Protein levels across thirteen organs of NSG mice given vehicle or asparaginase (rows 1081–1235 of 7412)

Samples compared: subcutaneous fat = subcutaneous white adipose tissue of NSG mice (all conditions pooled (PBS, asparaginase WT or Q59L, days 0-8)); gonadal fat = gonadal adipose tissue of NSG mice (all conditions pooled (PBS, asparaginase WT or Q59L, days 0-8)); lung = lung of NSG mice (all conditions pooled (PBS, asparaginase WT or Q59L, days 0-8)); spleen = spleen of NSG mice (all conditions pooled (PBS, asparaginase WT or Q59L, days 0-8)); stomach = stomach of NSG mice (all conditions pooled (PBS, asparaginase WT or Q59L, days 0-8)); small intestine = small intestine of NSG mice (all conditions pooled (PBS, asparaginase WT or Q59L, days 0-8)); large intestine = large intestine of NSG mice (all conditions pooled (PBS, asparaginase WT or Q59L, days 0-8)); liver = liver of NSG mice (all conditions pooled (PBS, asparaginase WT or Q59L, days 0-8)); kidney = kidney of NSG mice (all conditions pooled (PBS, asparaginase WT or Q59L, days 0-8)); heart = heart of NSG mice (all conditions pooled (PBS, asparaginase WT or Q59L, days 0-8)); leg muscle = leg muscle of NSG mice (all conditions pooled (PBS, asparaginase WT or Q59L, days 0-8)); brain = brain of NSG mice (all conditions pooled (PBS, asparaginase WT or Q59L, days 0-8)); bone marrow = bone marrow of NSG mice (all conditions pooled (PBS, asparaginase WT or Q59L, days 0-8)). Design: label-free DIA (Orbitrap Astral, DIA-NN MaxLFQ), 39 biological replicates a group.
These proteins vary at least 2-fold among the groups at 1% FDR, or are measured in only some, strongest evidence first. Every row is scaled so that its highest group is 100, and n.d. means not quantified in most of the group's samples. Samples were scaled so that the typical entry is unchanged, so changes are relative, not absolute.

| gene | accession | subcutaneous fat | gonadal fat | lung | spleen | stomach | small intestine | large intestine | liver | kidney | heart | leg muscle | brain | bone marrow |
| --- | --- | --- | --- | --- | --- | --- | --- | --- | --- | --- | --- | --- | --- | --- |
| Ces1c | P23953 | 100 | 75 | 38 | 13 | 10 | 11 | 7 | 39 | 42 | 51 | 35 | 6 | 29 |
| Rmdn1 | Q9DCV4 | 27 | 26 | 9 | 6 | 28 | 11 | 13 | 52 | 35 | 100 | 33 | 10 | 7 |
| Abcg2 | Q7TMS5 | 9 | 8 | 8 | 14 | 6 | 15 | 8 | 21 | 100 | 6 | 7 | 10 | 11 |
| Chchd2 | Q9D1L0 | 21 | 23 | 9 | 7 | 18 | 17 | 11 | 52 | 6 | 100 | 38 | 14 | 7 |
| Fmod | P50608 | 14 | 27 | 28 | 10 | 10 | n.d. | 6 | n.d. | n.d. | 21 | 100 | 10 | 9 |
| Maob | Q8BW75 | 55 | 53 | 56 | 6 | 57 | 82 | 60 | 100 | 8 | 100 | 38 | 56 | 9 |
| Cgn | P59242 | n.d. | 10 | 85 | n.d. | 39 | 87 | 63 | 100 | 34 | n.d. | n.d. | 6 | n.d. |
| Atp6v1e1 | P50518 | 11 | 11 | 16 | 13 | 13 | 8 | 11 | 7 | 61 | 6 | 6 | 100 | 14 |
| Ncf2 | O70145 | 19 | 12 | 36 | 30 | 6 | n.d. | 6 | n.d. | n.d. | n.d. | n.d. | 6 | 100 |
| Aldh5a1 | Q8BWF0 | 6 | 8 | 6 | n.d. | 14 | 8 | 15 | 49 | 48 | 100 | 17 | 85 | n.d. |
| Susd2 | Q9DBX3 | 22 | 16 | 6 | 21 | 33 | 9 | 26 | 9 | 100 | 9 | 11 | 10 | 14 |
| Cdh16 | O88338 | 20 | 6 | 7 | n.d. | 26 | 87 | 13 | n.d. | 100 | n.d. | n.d. | n.d. | n.d. |
| Lap3 | Q9CPY7 | 25 | 30 | 11 | 7 | 17 | 23 | 12 | 50 | 100 | 40 | 24 | 23 | 6 |
| Afm | O89020 | 100 | 82 | 27 | 11 | 11 | n.d. | 10 | 41 | 37 | 60 | 48 | 6 | 32 |
| Ndufb5 | Q9CQH3 | 15 | 16 | 7 | 6 | 30 | 9 | 17 | 14 | 22 | 100 | 32 | 32 | 7 |
| Adhfe1 | Q8R0N6 | 85 | 100 | 8 | n.d. | 23 | n.d. | n.d. | 70 | 82 | 79 | 22 | 6 | n.d. |
| Myl4 | P09541 | n.d. | n.d. | 100 | n.d. | n.d. | n.d. | 23 | n.d. | n.d. | 51 | 56 | 6 | n.d. |
| Cadm3 | Q99N28 | 17 | 8 | n.d. | 6 | 9 | 7 | 10 | n.d. | n.d. | n.d. | 9 | 100 | n.d. |
| Gsta4 | P24472 | 32 | 45 | 24 | 10 | 100 | 12 | 30 | 49 | 13 | 59 | 19 | 23 | 6 |
| Tubb1 | A2AQ07 | 6 | 7 | 38 | 100 | n.d. | n.d. | n.d. | 8 | 8 | 9 | n.d. | n.d. | 66 |
| Ftcd | Q91XD4 | n.d. | n.d. | n.d. | n.d. | n.d. | n.d. | n.d. | 100 | 6 | n.d. | n.d. | n.d. | n.d. |
| Gdpd2 | Q9ESM6 | n.d. | n.d. | n.d. | 100 | n.d. | 7 | n.d. | n.d. | n.d. | n.d. | n.d. | 6 | 24 |
| Gpt2 | Q8BGT5 | 34 | 56 | 6 | n.d. | 90 | n.d. | 11 | 100 | 19 | 16 | 54 | 16 | n.d. |
| Bcat1 | P24288 | 8 | 6 | n.d. | n.d. | n.d. | n.d. | n.d. | n.d. | 8 | n.d. | n.d. | 100 | 6 |
| Lin7a | Q8JZS0 | n.d. | n.d. | n.d. | n.d. | n.d. | n.d. | 6 | 22 | 11 | n.d. | n.d. | 100 | n.d. |
| Ifit1 | Q64282 | 15 | 10 | 26 | 17 | 9 | 100 | 49 | 10 | 11 | 13 | n.d. | 6 | 15 |
| Cryl1 | Q99KP3 | 8 | 9 | 8 | 12 | 10 | 24 | 24 | 6 | 100 | 6 | 7 | 7 | 6 |
| Fitm2 | P59266 | 70 | 100 | 12 | n.d. | 13 | 11 | 9 | 16 | 11 | 19 | 22 | 6 | n.d. |
| Cltc | Q68FD5 | 22 | 20 | 36 | 29 | 29 | 9 | 23 | 15 | 25 | 8 | 6 | 100 | 26 |
| Pgk2 | P09041 | 6 | 6 | 7 | 9 | 8 | n.d. | 10 | 16 | 13 | 25 | 100 | 22 | 13 |
| Pvalb | P32848 | n.d. | n.d. | n.d. | n.d. | n.d. | n.d. | n.d. | n.d. | n.d. | n.d. | 100 | n.d. | 6 |
| Rhag | Q9QUT0 | 9 | 10 | n.d. | 100 | n.d. | n.d. | n.d. | 9 | n.d. | 11 | n.d. | 6 | 53 |
| Ssr1 | Q9CY50 | 32 | 29 | 37 | 20 | 51 | 50 | 46 | 100 | 30 | 6 | 8 | 12 | 25 |
| Ppp1r12b | Q8BG95 | 14 | 12 | 26 | 15 | 74 | 19 | 100 | 6 | 8 | 76 | 43 | 7 | 15 |
| Vdac1 | Q60932 | 15 | 15 | 10 | 10 | 34 | 6 | 12 | 12 | 32 | 100 | 79 | 52 | 10 |
| Fhod1 | Q6P9Q4 | 14 | 14 | 100 | 65 | 13 | 13 | 14 | 12 | 12 | n.d. | 20 | 6 | 32 |
| Amacr | O09174 | 6 | 10 | n.d. | n.d. | 7 | n.d. | n.d. | 60 | 100 | 48 | 14 | 6 | n.d. |
| Tmod2 | Q9JKK7 | 10 | 6 | 12 | n.d. | n.d. | 7 | 8 | n.d. | n.d. | n.d. | n.d. | 100 | n.d. |
| Pdk1 | Q8BFP9 | 13 | 13 | 9 | 6 | 13 | 7 | 11 | 11 | 9 | 100 | 15 | 25 | 8 |
| Renbp | P82343 | 21 | 16 | 29 | 24 | 6 | 11 | 9 | 9 | 100 | 8 | n.d. | 8 | 18 |
| Dynlrb1 | P62627 | 72 | 65 | 67 | 6 | 62 | 52 | 66 | 50 | 81 | 93 | 72 | 100 | 7 |
| Ca4 | Q64444 | 39 | 44 | 100 | n.d. | 6 | 7 | 14 | n.d. | 28 | 17 | 7 | 18 | n.d. |
| Selenom | Q8VHC3 | 24 | 21 | 15 | 7 | 19 | n.d. | 100 | 6 | 30 | 19 | 12 | 40 | 7 |
| Snta1 | Q61234 | 17 | 18 | 17 | 14 | 13 | n.d. | 6 | n.d. | 17 | 74 | 100 | 30 | 13 |
| Wasf3 | Q8VHI6 | n.d. | n.d. | n.d. | n.d. | 10 | n.d. | 6 | n.d. | n.d. | n.d. | n.d. | 100 | n.d. |
| Capg | P24452 | 100 | 69 | 74 | 44 | 92 | n.d. | 58 | n.d. | 15 | 22 | 34 | 6 | 69 |
| Scg2 | Q03517 | 6 | n.d. | n.d. | n.d. | 21 | 36 | 59 | n.d. | n.d. | 7 | n.d. | 100 | n.d. |
| Tuba8 | Q9JJZ2 | 8 | 6 | 35 | 35 | 19 | n.d. | n.d. | n.d. | n.d. | 98 | 100 | 67 | 38 |
| Decr2 | Q9WV68 | 18 | 23 | 8 | 8 | 13 | n.d. | 13 | 100 | 41 | n.d. | n.d. | 6 | 8 |
| Ak4 | Q9WUR9 | n.d. | n.d. | n.d. | n.d. | 25 | n.d. | 6 | 31 | 100 | 54 | 7 | 55 | 8 |
| Csrp2 | P97314 | 14 | 14 | 14 | 31 | 22 | 18 | 27 | n.d. | 100 | 27 | n.d. | 7 | 6 |
| Isg15 | Q64339 | 24 | 25 | 34 | 36 | 6 | 100 | 23 | 23 | 34 | 33 | 13 | 6 | 35 |
| Plvap | Q91VC4 | 24 | 16 | 100 | 14 | 20 | 13 | 10 | 7 | 21 | 11 | n.d. | n.d. | 6 |
| Smpd2 | O70572 | 25 | 23 | 12 | 6 | 20 | 22 | 15 | 39 | 40 | 100 | 29 | 9 | 7 |
| Epm2a | Q9WUA5 | 7 | 6 | n.d. | n.d. | n.d. | n.d. | n.d. | 10 | n.d. | 24 | 100 | 7 | 7 |
| Mad2l1 | Q9Z1B5 | 6 | 6 | n.d. | 71 | 8 | n.d. | 11 | 9 | n.d. | n.d. | n.d. | 7 | 100 |
| Dhtkd1 | A2ATU0 | 19 | 25 | n.d. | n.d. | 7 | n.d. | n.d. | 75 | 100 | n.d. | n.d. | 6 | n.d. |
| Rtn3 | Q9ES97 | 25 | 29 | 54 | 23 | 14 | n.d. | 16 | 6 | 10 | 13 | n.d. | 100 | 18 |
| Dhdh | Q9DBB8 | 81 | 100 | 17 | 9 | 8 | 6 | 10 | 59 | 8 | 36 | 66 | 12 | 11 |
| Cobll1 | Q3UMF0 | 21 | 26 | 26 | 6 | 35 | 17 | 20 | 59 | 100 | 39 | 12 | 8 | 9 |
| Mme | Q61391 | 26 | 19 | 100 | 13 | n.d. | 48 | n.d. | n.d. | 42 | 9 | 14 | 6 | 21 |
| Washc5 | Q8C2E7 | 7 | 6 | 10 | 9 | 8 | 7 | 6 | 8 | 10 | 100 | n.d. | 9 | 9 |
| Plg | P20918 | 100 | 65 | 71 | 28 | 16 | 23 | 13 | 37 | 28 | 52 | 30 | 6 | 39 |
| Arf4 | P61750 | 63 | 62 | 35 | 32 | 100 | 6 | 85 | 30 | 21 | 6 | n.d. | 31 | 35 |
| Mtx2 | O88441 | 17 | 21 | 8 | 7 | 16 | 18 | 15 | 12 | 22 | 100 | 16 | 32 | 6 |
| H2ac20/Hist2h2aa1 | Q64523 | 21 | 25 | 100 | 6 | 35 | 28 | 23 | 10 | 17 | 9 | n.d. | 6 | n.d. |
| Aldh1a3 | Q9JHW9 | 15 | 13 | n.d. | n.d. | 6 | 100 | 7 | n.d. | n.d. | n.d. | n.d. | n.d. | n.d. |
| Pkia | P63248 | n.d. | 7 | 8 | n.d. | 9 | 6 | 9 | n.d. | 9 | 47 | 100 | 43 | n.d. |
| Fam3d | P97805 | n.d. | n.d. | n.d. | n.d. | 26 | 6 | 100 | n.d. | n.d. | n.d. | n.d. | n.d. | n.d. |
| Pea15 | Q62048 | 49 | 50 | 39 | 11 | 17 | 11 | 22 | 14 | 32 | 28 | 22 | 100 | 6 |
| Arpc1b | Q9WV32 | 50 | 42 | 54 | 100 | 42 | 50 | 58 | 20 | 25 | 16 | 15 | 6 | 96 |
| Creg1 | O88668 | 25 | 25 | 22 | 100 | 16 | n.d. | 9 | 41 | 21 | 31 | 23 | 6 | 85 |
| Ndufb3 | Q9CQZ6 | 14 | 14 | 8 | 6 | 25 | 14 | 18 | 15 | 27 | 100 | 30 | 35 | 6 |
| Oplah | Q8K010 | 100 | 90 | 22 | 7 | 22 | 9 | 16 | 54 | 70 | 57 | 64 | 18 | 6 |
| Pm20d2 | A3KG59 | n.d. | n.d. | n.d. | n.d. | 6 | n.d. | n.d. | n.d. | n.d. | 100 | 54 | n.d. | n.d. |
| Me2 | Q99KE1 | 22 | 20 | 20 | 54 | 100 | 38 | 73 | 6 | 11 | 15 | 24 | 35 | 53 |
| Pcolce | Q61398 | 100 | 36 | 44 | 17 | 27 | 34 | 29 | n.d. | 7 | 20 | 31 | 6 | 13 |
| Ppme1 | Q8BVQ5 | 16 | 15 | 19 | 18 | 26 | 18 | 22 | 6 | 14 | 28 | 36 | 100 | 22 |
| Reep1 | Q8BGH4 | n.d. | 8 | 6 | n.d. | 9 | n.d. | 8 | n.d. | n.d. | 9 | 62 | 100 | n.d. |
| Tmem38a | Q3TMP8 | n.d. | n.d. | n.d. | n.d. | n.d. | n.d. | n.d. | n.d. | n.d. | 18 | 100 | 6 | 6 |
| H2bu2 | Q9D2U9 | n.d. | n.d. | 6 | n.d. | 11 | 9 | 17 | 6 | 16 | 11 | n.d. | 100 | n.d. |
| Sms | P97355 | n.d. | n.d. | 7 | 15 | n.d. | n.d. | 6 | n.d. | 13 | 80 | 100 | 18 | 21 |
| Prdx5 | P99029 | 27 | 36 | 12 | 11 | 24 | 6 | 12 | 28 | 100 | 94 | 28 | 37 | 25 |
| Serpinb9 | O08797 | 24 | 24 | 100 | 37 | 15 | 10 | 16 | 6 | 19 | 21 | 11 | 11 | 7 |
| Gcg | P55095 | n.d. | n.d. | n.d. | n.d. | 4 | 18 | 100 | n.d. | n.d. | n.d. | n.d. | n.d. | n.d. |
| Gsn | P13020 | 100 | 83 | 78 | 43 | 62 | 23 | 63 | 6 | 26 | 29 | 30 | 14 | 51 |
| Epg5 | Q80TA9 | 8 | 9 | 8 | 14 | 6 | n.d. | 6 | 15 | 12 | 100 | n.d. | 15 | 15 |
| Plec | Q9QXS1 | 17 | 15 | 60 | 8 | 37 | 19 | 37 | 12 | 6 | 21 | 100 | 28 | 7 |
| Hsd17b12 | O70503 | 94 | 100 | 39 | 40 | 37 | 32 | 26 | 25 | 14 | 6 | 9 | 24 | 25 |
| Loxl1 | P97873 | 26 | 33 | 100 | 14 | 57 | n.d. | 13 | n.d. | 6 | 14 | 15 | n.d. | n.d. |
| Ahcyl2 | Q68FL4 | 24 | 29 | 14 | 13 | 29 | 28 | 44 | 8 | 38 | 6 | 10 | 100 | 13 |
| Ctnna1 | P26231 | 14 | 16 | 100 | 17 | 54 | 48 | 68 | 30 | 34 | 62 | 6 | 13 | 7 |
| Cmc2 | Q8K199 | 11 | 10 | n.d. | n.d. | 6 | n.d. | 9 | 12 | 15 | 100 | n.d. | 9 | n.d. |
| Niban1 | Q3UW53 | 38 | 30 | 86 | 86 | 100 | 26 | 99 | 14 | 12 | 14 | 17 | 6 | 45 |
| Atp6v1d | P57746 | 13 | 11 | 13 | 12 | 11 | 8 | 10 | 8 | 68 | 6 | 8 | 100 | 15 |
| Uroc1 | Q8VC12 | n.d. | n.d. | n.d. | n.d. | n.d. | n.d. | n.d. | 100 | 5 | n.d. | n.d. | n.d. | n.d. |
| Bphl | Q8R164 | 19 | 19 | 13 | 7 | 12 | 6 | 15 | 48 | 100 | 47 | 22 | 23 | 8 |
| Fcgr2 | P08101 | 100 | 33 | 15 | 31 | 26 | n.d. | 37 | 78 | 21 | 9 | 22 | 6 | 42 |
| C4bpa | P08607 | 100 | 51 | 34 | 7 | 12 | n.d. | 8 | 46 | 38 | 37 | 23 | 6 | 14 |
| Dpp6 | Q9Z218 | n.d. | n.d. | n.d. | n.d. | n.d. | n.d. | 6 | n.d. | n.d. | n.d. | n.d. | 100 | n.d. |
| Slc16a3 | P57787 | n.d. | n.d. | 11 | 20 | n.d. | n.d. | n.d. | n.d. | n.d. | n.d. | 100 | 6 | 35 |
| Lgals3bp | Q07797 | 100 | 87 | 22 | 39 | 32 | 51 | 28 | 38 | 48 | 20 | 25 | 6 | 38 |
| Akr1b10 | G5E895 | 20 | 26 | 20 | 30 | 18 | 10 | 18 | 6 | 24 | 100 | 92 | 24 | 19 |
| Dbt | P53395 | 43 | 45 | 10 | 10 | 52 | 14 | 16 | 72 | 85 | 100 | 21 | 11 | 6 |
| Tsc22d4 | Q9EQN3 | 11 | 11 | 8 | 6 | 10 | 9 | 10 | n.d. | 7 | 23 | 100 | 13 | 11 |
| Tmt1b | Q9DD20 | n.d. | n.d. | n.d. | n.d. | 6 | n.d. | 97 | 100 | 32 | n.d. | n.d. | n.d. | n.d. |
| Gne | Q91WG8 | 8 | 10 | 10 | 10 | 11 | 9 | 100 | 35 | 6 | n.d. | n.d. | 9 | 14 |
| Ppa1 | Q9D819 | 99 | 100 | 6 | 10 | 24 | 62 | 43 | 64 | 12 | 26 | 36 | 28 | 12 |
| Myo1b | P46735 | 14 | 18 | 100 | 10 | 23 | 11 | 13 | 19 | 7 | 6 | 8 | 8 | 9 |
| Kmo | Q91WN4 | n.d. | n.d. | n.d. | 6 | n.d. | n.d. | n.d. | 100 | 52 | n.d. | n.d. | n.d. | n.d. |
| Actb/Actg1 | P60710 | 11 | 11 | 18 | 23 | 23 | 15 | 19 | 6 | 12 | 36 | 100 | 13 | 21 |
| Evpl | Q9D952 | 19 | 22 | 43 | 9 | 100 | 65 | 56 | 17 | 20 | 17 | 15 | 11 | 6 |
| Atp11c | Q9QZW0 | 14 | 12 | 18 | 13 | 10 | 10 | 6 | 100 | 15 | n.d. | n.d. | 8 | 13 |
| Ppp1r9a | Q7TN74 | n.d. | 8 | 18 | 10 | 6 | 13 | 11 | n.d. | 9 | n.d. | n.d. | 100 | n.d. |
| Mlf2 | Q99KX1 | 12 | 13 | 14 | 7 | 15 | n.d. | 16 | 10 | 11 | 38 | 28 | 100 | 6 |
| Blvrb | Q923D2 | 48 | 44 | 44 | 100 | 15 | 6 | 15 | 61 | 25 | 47 | 17 | 12 | 96 |
| Atp5mk | Q78IK2 | 11 | 13 | 16 | 11 | 50 | 6 | 16 | 15 | 14 | 100 | 31 | 37 | 6 |
| Apoe | P08226 | 100 | 84 | 57 | 23 | 13 | 6 | 10 | 90 | 26 | 31 | 15 | 79 | 27 |
| Ndufa13 | Q9ERS2 | 14 | 15 | 7 | 6 | 26 | 12 | 13 | 8 | 13 | 100 | 28 | 30 | 7 |
| Glb1l2 | Q3UPY5 | 54 | 100 | n.d. | n.d. | 6 | n.d. | n.d. | n.d. | 12 | n.d. | n.d. | n.d. | n.d. |
| Ap2b1 | Q9DBG3 | 14 | 12 | 20 | 18 | 12 | 9 | 11 | 13 | 14 | 7 | 6 | 100 | 15 |
| Idi1 | P58044 | 21 | 19 | 13 | 6 | 21 | 67 | 46 | 100 | 27 | 8 | 9 | 21 | 9 |
| Asrgl1 | Q8C0M9 | 9 | 12 | 9 | 18 | 11 | n.d. | 10 | 13 | 6 | 73 | 85 | 100 | 17 |
| Stk32c | Q8QZV4 | n.d. | n.d. | n.d. | 7 | 13 | n.d. | 6 | n.d. | n.d. | n.d. | n.d. | 100 | n.d. |
| Gcdh | Q60759 | 15 | 17 | 8 | 8 | 13 | 9 | 9 | 100 | 77 | 47 | 17 | 13 | 6 |
| Ensa | P60840 | 17 | 24 | 22 | 7 | 14 | 22 | 27 | 19 | 15 | 48 | 80 | 100 | 8 |
| Atp6ap1 | Q9R1Q9 | 12 | 11 | 10 | 12 | 18 | 7 | 10 | 11 | 18 | 7 | 7 | 100 | 17 |
| Pcca | Q91ZA3 | 46 | 52 | 14 | 8 | 37 | 8 | 20 | 30 | 66 | 100 | 36 | 17 | 7 |
| Necap1 | Q9CR95 | 10 | 10 | 11 | 7 | 8 | n.d. | 10 | 17 | 11 | 9 | n.d. | 100 | 7 |
| Tln1 | P26039 | 24 | 27 | 95 | 100 | 62 | 18 | 48 | 14 | 24 | 15 | 10 | 7 | 85 |
| Mdh1 | P14152 | 20 | 22 | 7 | 11 | 19 | 16 | 13 | 16 | 32 | 100 | 47 | 28 | 14 |
| Col6a5 | A6H584 | 28 | 100 | 11 | 20 | 87 | 28 | 19 | 13 | 7 | 26 | 40 | n.d. | 11 |
| Mcm2 | P97310 | 8 | 7 | 11 | 83 | 15 | 28 | 27 | n.d. | 7 | n.d. | n.d. | n.d. | 100 |
| Pycard | Q9EPB4 | 11 | 10 | 7 | 14 | 22 | 100 | 43 | n.d. | n.d. | n.d. | n.d. | n.d. | 15 |
| Ces1e | Q64176 | n.d. | n.d. | 8 | n.d. | 7 | 23 | 14 | 100 | 30 | n.d. | n.d. | n.d. | n.d. |
| Ctsz | Q9WUU7 | 50 | 48 | 40 | 94 | 14 | 17 | 20 | 89 | 67 | 20 | 20 | 7 | 100 |
| Gmpr | Q9DCZ1 | 7 | 7 | 7 | 11 | 13 | n.d. | 15 | 31 | 10 | 68 | 100 | 23 | 15 |
| Msra | Q9D6Y7 | 40 | 40 | 11 | 7 | 22 | n.d. | 19 | 69 | 100 | 58 | 19 | 11 | 17 |
| Dus2 | Q9D7B1 | 13 | 13 | 7 | n.d. | 11 | 16 | 8 | 12 | 12 | 100 | 39 | 14 | n.d. |
| Bckdha | P50136 | 64 | 69 | 10 | 8 | 58 | 21 | 13 | 70 | 44 | 100 | 29 | 12 | 7 |
| C1qbp | O35658 | 15 | 15 | 7 | 9 | 17 | 17 | 21 | 58 | 60 | 100 | 35 | 26 | 10 |
| Ppp1r1a | Q9ERT9 | 29 | 17 | n.d. | n.d. | n.d. | 7 | 7 | n.d. | 100 | n.d. | 30 | 60 | n.d. |
| Mtnd5 | P03921 | 17 | 15 | 7 | 16 | 33 | 23 | 21 | 16 | 25 | 100 | 33 | 43 | 10 |
| Scai | Q8C8N2 | 8 | 7 | n.d. | n.d. | 7 | n.d. | 7 | n.d. | n.d. | n.d. | n.d. | 100 | n.d. |
| Parva | Q9EPC1 | 36 | 36 | 100 | 30 | 62 | 22 | 54 | 11 | 22 | 11 | 10 | 7 | 11 |
| Iqgap2 | Q3UQ44 | 11 | 10 | 7 | 16 | 45 | 26 | 40 | 100 | 19 | n.d. | n.d. | 7 | 19 |
| Mcm6 | P97311 | 7 | 7 | 11 | 83 | 14 | 34 | 30 | 7 | 8 | n.d. | n.d. | n.d. | 100 |
| Serpina6 | Q06770 | 100 | 60 | 36 | 13 | 10 | 13 | 9 | 25 | 31 | 48 | 45 | 7 | 28 |
| Mlec | Q6ZQI3 | 18 | 27 | 10 | 12 | 23 | 100 | 21 | 16 | 31 | 7 | 16 | 12 | 19 |
| Ank3 | G5E8K5 | 10 | 8 | 26 | 10 | 45 | 20 | 27 | 11 | 76 | 33 | 53 | 100 | 7 |
| Ap2s1 | P62743 | 23 | 17 | 33 | 22 | 13 | n.d. | 13 | 12 | 18 | 7 | 7 | 100 | 22 |
| Anpep | P97449 | 37 | 23 | 9 | 11 | 15 | 100 | 7 | 13 | 86 | 9 | 9 | 7 | 8 |
| Sdhc | Q9CZB0 | 14 | 14 | 13 | 9 | 37 | 24 | 37 | 21 | 39 | 100 | 33 | 44 | 7 |
| Itgb1 | P09055 | 31 | 35 | 100 | 35 | 76 | 8 | 44 | 11 | 20 | 19 | 7 | 7 | 15 |
| Cfi | Q61129 | 100 | 63 | 35 | 16 | 18 | n.d. | 12 | 25 | 33 | 48 | 33 | 7 | 27 |